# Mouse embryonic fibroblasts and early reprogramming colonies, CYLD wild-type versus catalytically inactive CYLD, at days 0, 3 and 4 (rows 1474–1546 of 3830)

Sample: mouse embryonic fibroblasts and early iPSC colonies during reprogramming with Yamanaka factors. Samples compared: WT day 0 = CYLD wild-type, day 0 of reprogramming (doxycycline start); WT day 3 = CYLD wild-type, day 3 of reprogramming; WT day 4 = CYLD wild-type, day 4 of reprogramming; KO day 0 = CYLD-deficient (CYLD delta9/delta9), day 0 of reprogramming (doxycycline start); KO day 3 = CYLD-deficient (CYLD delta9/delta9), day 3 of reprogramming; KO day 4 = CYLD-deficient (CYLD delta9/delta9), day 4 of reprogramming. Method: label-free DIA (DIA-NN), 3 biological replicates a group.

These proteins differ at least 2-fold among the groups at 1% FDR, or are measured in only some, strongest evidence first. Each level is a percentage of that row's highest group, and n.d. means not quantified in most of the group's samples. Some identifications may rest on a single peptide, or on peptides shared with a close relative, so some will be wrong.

{"Gene name": "Map7d1", "Protein name": "MAP7 domain-containing protein 1", "WT day 0": 100, "WT day 3": 55, "WT day 4": 75, "KO day 0": 61, "KO day 3": 43, "KO day 4": 41}
{"Gene name": "Arpin", "Protein name": "Arpin", "WT day 0": 62, "WT day 3": 100, "WT day 4": 89, "KO day 0": 27, "KO day 3": 33, "KO day 4": 33}
{"Gene name": "Dgat1", "Protein name": "Diacylglycerol O-acyltransferase 1", "WT day 0": 62, "WT day 3": 34, "WT day 4": 32, "KO day 0": 100, "KO day 3": 69, "KO day 4": 54}
{"Gene name": "Stk38", "Protein name": "Serine/threonine-protein kinase 38", "WT day 0": 62, "WT day 3": 94, "WT day 4": 100, "KO day 0": 32, "KO day 3": 68, "KO day 4": 57}
{"Gene name": "Stk10", "Protein name": "Serine/threonine-protein kinase 10", "WT day 0": 47, "WT day 3": 69, "WT day 4": 100, "KO day 0": 37, "KO day 3": 62, "KO day 4": 71}
{"Gene name": "Arid5b", "Protein name": "AT-rich interactive domain-containing protein 5B", "WT day 0": 100, "WT day 3": 35, "WT day 4": 34, "KO day 0": 90, "KO day 3": 45, "KO day 4": 38}
{"Gene name": "Nup85", "Protein name": "Nuclear pore complex protein Nup85", "WT day 0": 38, "WT day 3": 56, "WT day 4": 54, "KO day 0": 65, "KO day 3": 80, "KO day 4": 100}
{"Gene name": "Atg101", "Protein name": "Autophagy-related protein 101", "WT day 0": 37, "WT day 3": 67, "WT day 4": 80, "KO day 0": 28, "KO day 3": 78, "KO day 4": 100}
{"Gene name": "Pithd1", "Protein name": "PITH domain-containing protein 1", "WT day 0": 48, "WT day 3": 93, "WT day 4": 100, "KO day 0": 33, "KO day 3": 36, "KO day 4": 40}
{"Gene name": "Kirrel1", "Protein name": "Kin of IRRE-like protein 1", "WT day 0": 92, "WT day 3": 43, "WT day 4": 46, "KO day 0": 100, "KO day 3": 56, "KO day 4": 59}
{"Gene name": "Gxylt1", "Protein name": "Glucoside xylosyltransferase 1", "WT day 0": 80, "WT day 3": 32, "WT day 4": 31, "KO day 0": 100, "KO day 3": 60, "KO day 4": 68}
{"Gene name": "Ctu2", "Protein name": "Cytoplasmic tRNA 2-thiolation protein 2", "WT day 0": 41, "WT day 3": 100, "WT day 4": 82, "KO day 0": 22, "KO day 3": 29, "KO day 4": 39}
{"Gene name": "Purb/Pura", "Protein name": "Transcriptional regulator protein Pur-beta", "WT day 0": 100, "WT day 3": 43, "WT day 4": 51, "KO day 0": 61, "KO day 3": 31, "KO day 4": 28}
{"Gene name": "Golm1", "Protein name": "Golgi membrane protein 1", "WT day 0": 35, "WT day 3": 34, "WT day 4": 35, "KO day 0": 65, "KO day 3": 100, "KO day 4": 91}
{"Gene name": "Sephs1", "Protein name": "Selenide, water dikinase 1", "WT day 0": 100, "WT day 3": 54, "WT day 4": 82, "KO day 0": 58, "KO day 3": 38, "KO day 4": 33}
{"Gene name": "Yif1b", "Protein name": "Protein YIF1B", "WT day 0": 99, "WT day 3": 37, "WT day 4": 39, "KO day 0": 100, "KO day 3": 61, "KO day 4": 53}
{"Gene name": "Pten", "Protein name": "Phosphatidylinositol 3,4,5-trisphosphate 3-phosphatase and dual-specificity protein phosphatase PTEN", "WT day 0": 88, "WT day 3": 68, "WT day 4": 100, "KO day 0": 25, "KO day 3": 43, "KO day 4": 51}
{"Gene name": "Oxr1", "Protein name": "Oxidation resistance protein 1", "WT day 0": 98, "WT day 3": 90, "WT day 4": 100, "KO day 0": 45, "KO day 3": 38, "KO day 4": 39}
{"Gene name": "Timm44", "Protein name": "Mitochondrial import inner membrane translocase subunit TIM44", "WT day 0": 39, "WT day 3": 63, "WT day 4": 69, "KO day 0": 62, "KO day 3": 89, "KO day 4": 100}
{"Gene name": "Rpia", "Protein name": "Ribose-5-phosphate isomerase", "WT day 0": 28, "WT day 3": 100, "WT day 4": 68, "KO day 0": "n.d.", "KO day 3": 20, "KO day 4": 27}
{"Gene name": "Ier3ip1", "Protein name": "Immediate early response 3-interacting protein 1", "WT day 0": 51, "WT day 3": 31, "WT day 4": 30, "KO day 0": 100, "KO day 3": 88, "KO day 4": 63}
{"Gene name": "Lrrc47", "Protein name": "Leucine-rich repeat-containing protein 47", "WT day 0": 53, "WT day 3": 100, "WT day 4": 86, "KO day 0": 38, "KO day 3": 43, "KO day 4": 42}
{"Gene name": "Dclk1", "Protein name": "Serine/threonine-protein kinase DCLK1", "WT day 0": 46, "WT day 3": 100, "WT day 4": 91, "KO day 0": 35, "KO day 3": 79, "KO day 4": 87}
{"Gene name": "Slc3a2", "Protein name": "Amino acid transporter heavy chain SLC3A2", "WT day 0": 33, "WT day 3": 52, "WT day 4": 47, "KO day 0": 57, "KO day 3": 100, "KO day 4": 99}
{"Gene name": "Gstm5", "Protein name": "Glutathione S-transferase Mu 5", "WT day 0": 38, "WT day 3": 50, "WT day 4": 100, "KO day 0": 18, "KO day 3": 34, "KO day 4": 34}
{"Gene name": "P4hb", "Protein name": "Protein disulfide-isomerase", "WT day 0": 56, "WT day 3": 35, "WT day 4": 38, "KO day 0": 100, "KO day 3": 64, "KO day 4": 53}
{"Gene name": "Dpy19l4", "Protein name": "Probable C-mannosyltransferase DPY19L4", "WT day 0": 100, "WT day 3": 36, "WT day 4": 24, "KO day 0": 96, "KO day 3": 48, "KO day 4": 37}
{"Gene name": "Serpinb9b", "Protein name": "R86", "WT day 0": 82, "WT day 3": 28, "WT day 4": 100, "KO day 0": 55, "KO day 3": 35, "KO day 4": 33}
{"Gene name": "Parp1", "Protein name": "Poly [ADP-ribose] polymerase 1", "WT day 0": 44, "WT day 3": 98, "WT day 4": 100, "KO day 0": 50, "KO day 3": 92, "KO day 4": 94}
{"Gene name": "Ammecr1l", "Protein name": "AMMECR1-like protein", "WT day 0": 92, "WT day 3": 94, "WT day 4": 100, "KO day 0": 38, "KO day 3": 84, "KO day 4": 82}
{"Gene name": "Xpnpep3", "Protein name": "Xaa-Pro aminopeptidase 3", "WT day 0": 37, "WT day 3": 74, "WT day 4": 64, "KO day 0": 49, "KO day 3": 100, "KO day 4": 88}
{"Gene name": "Slc25a30", "Protein name": "Kidney mitochondrial carrier protein 1", "WT day 0": 15, "WT day 3": 68, "WT day 4": 63, "KO day 0": 49, "KO day 3": 100, "KO day 4": 99}
{"Gene name": "Pbk", "Protein name": "Lymphokine-activated killer T-cell-originated protein kinase", "WT day 0": 51, "WT day 3": 100, "WT day 4": 55, "KO day 0": 25, "KO day 3": 49, "KO day 4": 59}
{"Gene name": "Nop56", "Protein name": "Nucleolar protein 56", "WT day 0": 43, "WT day 3": 57, "WT day 4": 51, "KO day 0": 70, "KO day 3": 81, "KO day 4": 100}
{"Gene name": "Acaca", "Protein name": "Acetyl-CoA carboxylase 1", "WT day 0": 54, "WT day 3": 100, "WT day 4": 89, "KO day 0": 37, "KO day 3": 64, "KO day 4": 72}
{"Gene name": "Orc5", "Protein name": "Origin recognition complex subunit 5", "WT day 0": "n.d.", "WT day 3": 52, "WT day 4": 23, "KO day 0": 28, "KO day 3": 100, "KO day 4": 99}
{"Gene name": "Sptan1", "Protein name": "Spectrin alpha chain, non-erythrocytic 1", "WT day 0": 79, "WT day 3": 47, "WT day 4": 52, "KO day 0": 100, "KO day 3": 52, "KO day 4": 49}
{"Gene name": "Q8C5K5", "Protein name": "Uncharacterized protein CXorf38 homolog", "WT day 0": 31, "WT day 3": 98, "WT day 4": 100, "KO day 0": 22, "KO day 3": 44, "KO day 4": 45}
{"Gene name": "Psmd9", "Protein name": "26S proteasome non-ATPase regulatory subunit 9", "WT day 0": 61, "WT day 3": 97, "WT day 4": 100, "KO day 0": 37, "KO day 3": 44, "KO day 4": 48}
{"Gene name": "Vps52", "Protein name": "Vacuolar protein sorting-associated protein 52 homolog", "WT day 0": 75, "WT day 3": 91, "WT day 4": 100, "KO day 0": 41, "KO day 3": 59, "KO day 4": 65}
{"Gene name": "Alkbh3", "Protein name": "Alpha-ketoglutarate-dependent dioxygenase alkB homolog 3", "WT day 0": 46, "WT day 3": 100, "WT day 4": 77, "KO day 0": 19, "KO day 3": "n.d.", "KO day 4": 27}
{"Gene name": "Pop1", "Protein name": "Processing of 1, ribonuclease P/MRP family, (S. cerevisiae)", "WT day 0": 37, "WT day 3": 66, "WT day 4": 61, "KO day 0": 45, "KO day 3": 87, "KO day 4": 100}
{"Gene name": "Dlgap4", "Protein name": "Disks large-associated protein 4", "WT day 0": 100, "WT day 3": 61, "WT day 4": 93, "KO day 0": 51, "KO day 3": 37, "KO day 4": 39}
{"Gene name": "Hras", "Protein name": "GTPase HRas", "WT day 0": 57, "WT day 3": 34, "WT day 4": 44, "KO day 0": 100, "KO day 3": 71, "KO day 4": 65}
{"Gene name": "Vamp4", "Protein name": "Vesicle-associated membrane protein 4", "WT day 0": 54, "WT day 3": 43, "WT day 4": 28, "KO day 0": 100, "KO day 3": 36, "KO day 4": 42}
{"Gene name": "Kdelr1/Kdelr2", "Protein name": "ER lumen protein-retaining receptor 1", "WT day 0": 71, "WT day 3": 25, "WT day 4": 37, "KO day 0": 100, "KO day 3": 79, "KO day 4": 46}
{"Gene name": "Acss2", "Protein name": "Acetyl-coenzyme A synthetase, cytoplasmic", "WT day 0": 80, "WT day 3": 56, "WT day 4": 61, "KO day 0": 100, "KO day 3": 30, "KO day 4": 25}
{"Gene name": "Cmtm4", "Protein name": "CKLF-like MARVEL transmembrane domain-containing protein 4", "WT day 0": 44, "WT day 3": 32, "WT day 4": 46, "KO day 0": 100, "KO day 3": 51, "KO day 4": 63}
{"Gene name": "Arhgef18", "Protein name": "Rho guanine nucleotide exchange factor 18", "WT day 0": 39, "WT day 3": 91, "WT day 4": 100, "KO day 0": 27, "KO day 3": 57, "KO day 4": 59}
{"Gene name": "Pold2", "Protein name": "DNA polymerase delta subunit 2", "WT day 0": 60, "WT day 3": 100, "WT day 4": 69, "KO day 0": 33, "KO day 3": 53, "KO day 4": 57}
{"Gene name": "Bcor", "Protein name": "BCL-6 corepressor", "WT day 0": 33, "WT day 3": 64, "WT day 4": 41, "KO day 0": 71, "KO day 3": 89, "KO day 4": 100}
{"Gene name": "Tada3", "Protein name": "Transcriptional adapter 3", "WT day 0": 21, "WT day 3": 37, "WT day 4": 43, "KO day 0": 100, "KO day 3": 56, "KO day 4": 58}
{"Gene name": "Ctsh", "Protein name": "Pro-cathepsin H", "WT day 0": 67, "WT day 3": "n.d.", "WT day 4": 26, "KO day 0": 100, "KO day 3": 28, "KO day 4": 17}
{"Gene name": "Nol10", "Protein name": "Nucleolar protein 10", "WT day 0": 30, "WT day 3": 49, "WT day 4": 44, "KO day 0": 37, "KO day 3": 86, "KO day 4": 100}
{"Gene name": "Uba1", "Protein name": "Ubiquitin-like modifier-activating enzyme 1", "WT day 0": 42, "WT day 3": 94, "WT day 4": 100, "KO day 0": 34, "KO day 3": 64, "KO day 4": 58}
{"Gene name": "Fcho2", "Protein name": "F-BAR domain only protein 2", "WT day 0": 84, "WT day 3": 77, "WT day 4": 100, "KO day 0": 70, "KO day 3": 49, "KO day 4": 35}
{"Gene name": "Ltbr", "Protein name": "Tumor necrosis factor receptor superfamily member 3", "WT day 0": 44, "WT day 3": 14, "WT day 4": "n.d.", "KO day 0": 100, "KO day 3": 50, "KO day 4": 51}
{"Gene name": "Gpr180", "Protein name": "Integral membrane protein GPR180", "WT day 0": 67, "WT day 3": 26, "WT day 4": 30, "KO day 0": 100, "KO day 3": 62, "KO day 4": 48}
{"Gene name": "Slc20a2", "Protein name": "Sodium-dependent phosphate transporter 2", "WT day 0": 39, "WT day 3": 42, "WT day 4": 34, "KO day 0": 100, "KO day 3": 52, "KO day 4": 53}
{"Gene name": "Edf1", "Protein name": "Endothelial differentiation-related factor 1", "WT day 0": 72, "WT day 3": 83, "WT day 4": 100, "KO day 0": 44, "KO day 3": 45, "KO day 4": 40}
{"Gene name": "Tmem245", "Protein name": "Transmembrane protein 245", "WT day 0": 75, "WT day 3": 29, "WT day 4": 36, "KO day 0": 100, "KO day 3": 63, "KO day 4": 70}
{"Gene name": "Cttn", "Protein name": "Src substrate cortactin", "WT day 0": 93, "WT day 3": 80, "WT day 4": 100, "KO day 0": 100, "KO day 3": 59, "KO day 4": 44}
{"Gene name": "Znf462", "Protein name": "Zinc finger protein 462", "WT day 0": 100, "WT day 3": 39, "WT day 4": 40, "KO day 0": 95, "KO day 3": 54, "KO day 4": 58}
{"Gene name": "Wdr1", "Protein name": "WD repeat-containing protein 1", "WT day 0": 100, "WT day 3": 70, "WT day 4": 100, "KO day 0": 59, "KO day 3": 43, "KO day 4": 38}
{"Gene name": "Tgfb3", "Protein name": "Transforming growth factor beta-3 proprotein", "WT day 0": 100, "WT day 3": 19, "WT day 4": 27, "KO day 0": 34, "KO day 3": 40, "KO day 4": 25}
{"Gene name": "Strada", "Protein name": "STE20-related kinase adapter protein alpha", "WT day 0": 94, "WT day 3": 82, "WT day 4": 100, "KO day 0": 37, "KO day 3": 49, "KO day 4": 51}
{"Gene name": "P4ha2", "Protein name": "Prolyl 4-hydroxylase subunit alpha-2", "WT day 0": 48, "WT day 3": 33, "WT day 4": 31, "KO day 0": 100, "KO day 3": 71, "KO day 4": 53}
{"Gene name": "Agpat5", "Protein name": "1-acyl-sn-glycerol-3-phosphate acyltransferase epsilon", "WT day 0": 37, "WT day 3": 63, "WT day 4": 55, "KO day 0": 65, "KO day 3": 90, "KO day 4": 100}
{"Gene name": "Pdk2", "Protein name": "[Pyruvate dehydrogenase (acetyl-transferring)] kinase isozyme 2, mitochondrial", "WT day 0": 28, "WT day 3": 24, "WT day 4": 23, "KO day 0": 100, "KO day 3": 85, "KO day 4": 66}
{"Gene name": "Agpat1", "Protein name": "1-acyl-sn-glycerol-3-phosphate acyltransferase alpha", "WT day 0": 31, "WT day 3": 22, "WT day 4": 38, "KO day 0": 89, "KO day 3": 100, "KO day 4": 55}
{"Gene name": "Cfap298", "Protein name": "Cilia- and flagella-associated protein 298", "WT day 0": 100, "WT day 3": 67, "WT day 4": 50, "KO day 0": 33, "KO day 3": 29, "KO day 4": 32}
{"Gene name": "Tfg", "Protein name": "TFG protein", "WT day 0": 100, "WT day 3": 52, "WT day 4": 53, "KO day 0": 36, "KO day 3": 33, "KO day 4": 33}
{"Gene name": "Hpf1", "Protein name": "Histone PARylation factor 1", "WT day 0": 65, "WT day 3": 100, "WT day 4": 92, "KO day 0": 29, "KO day 3": 68, "KO day 4": 66}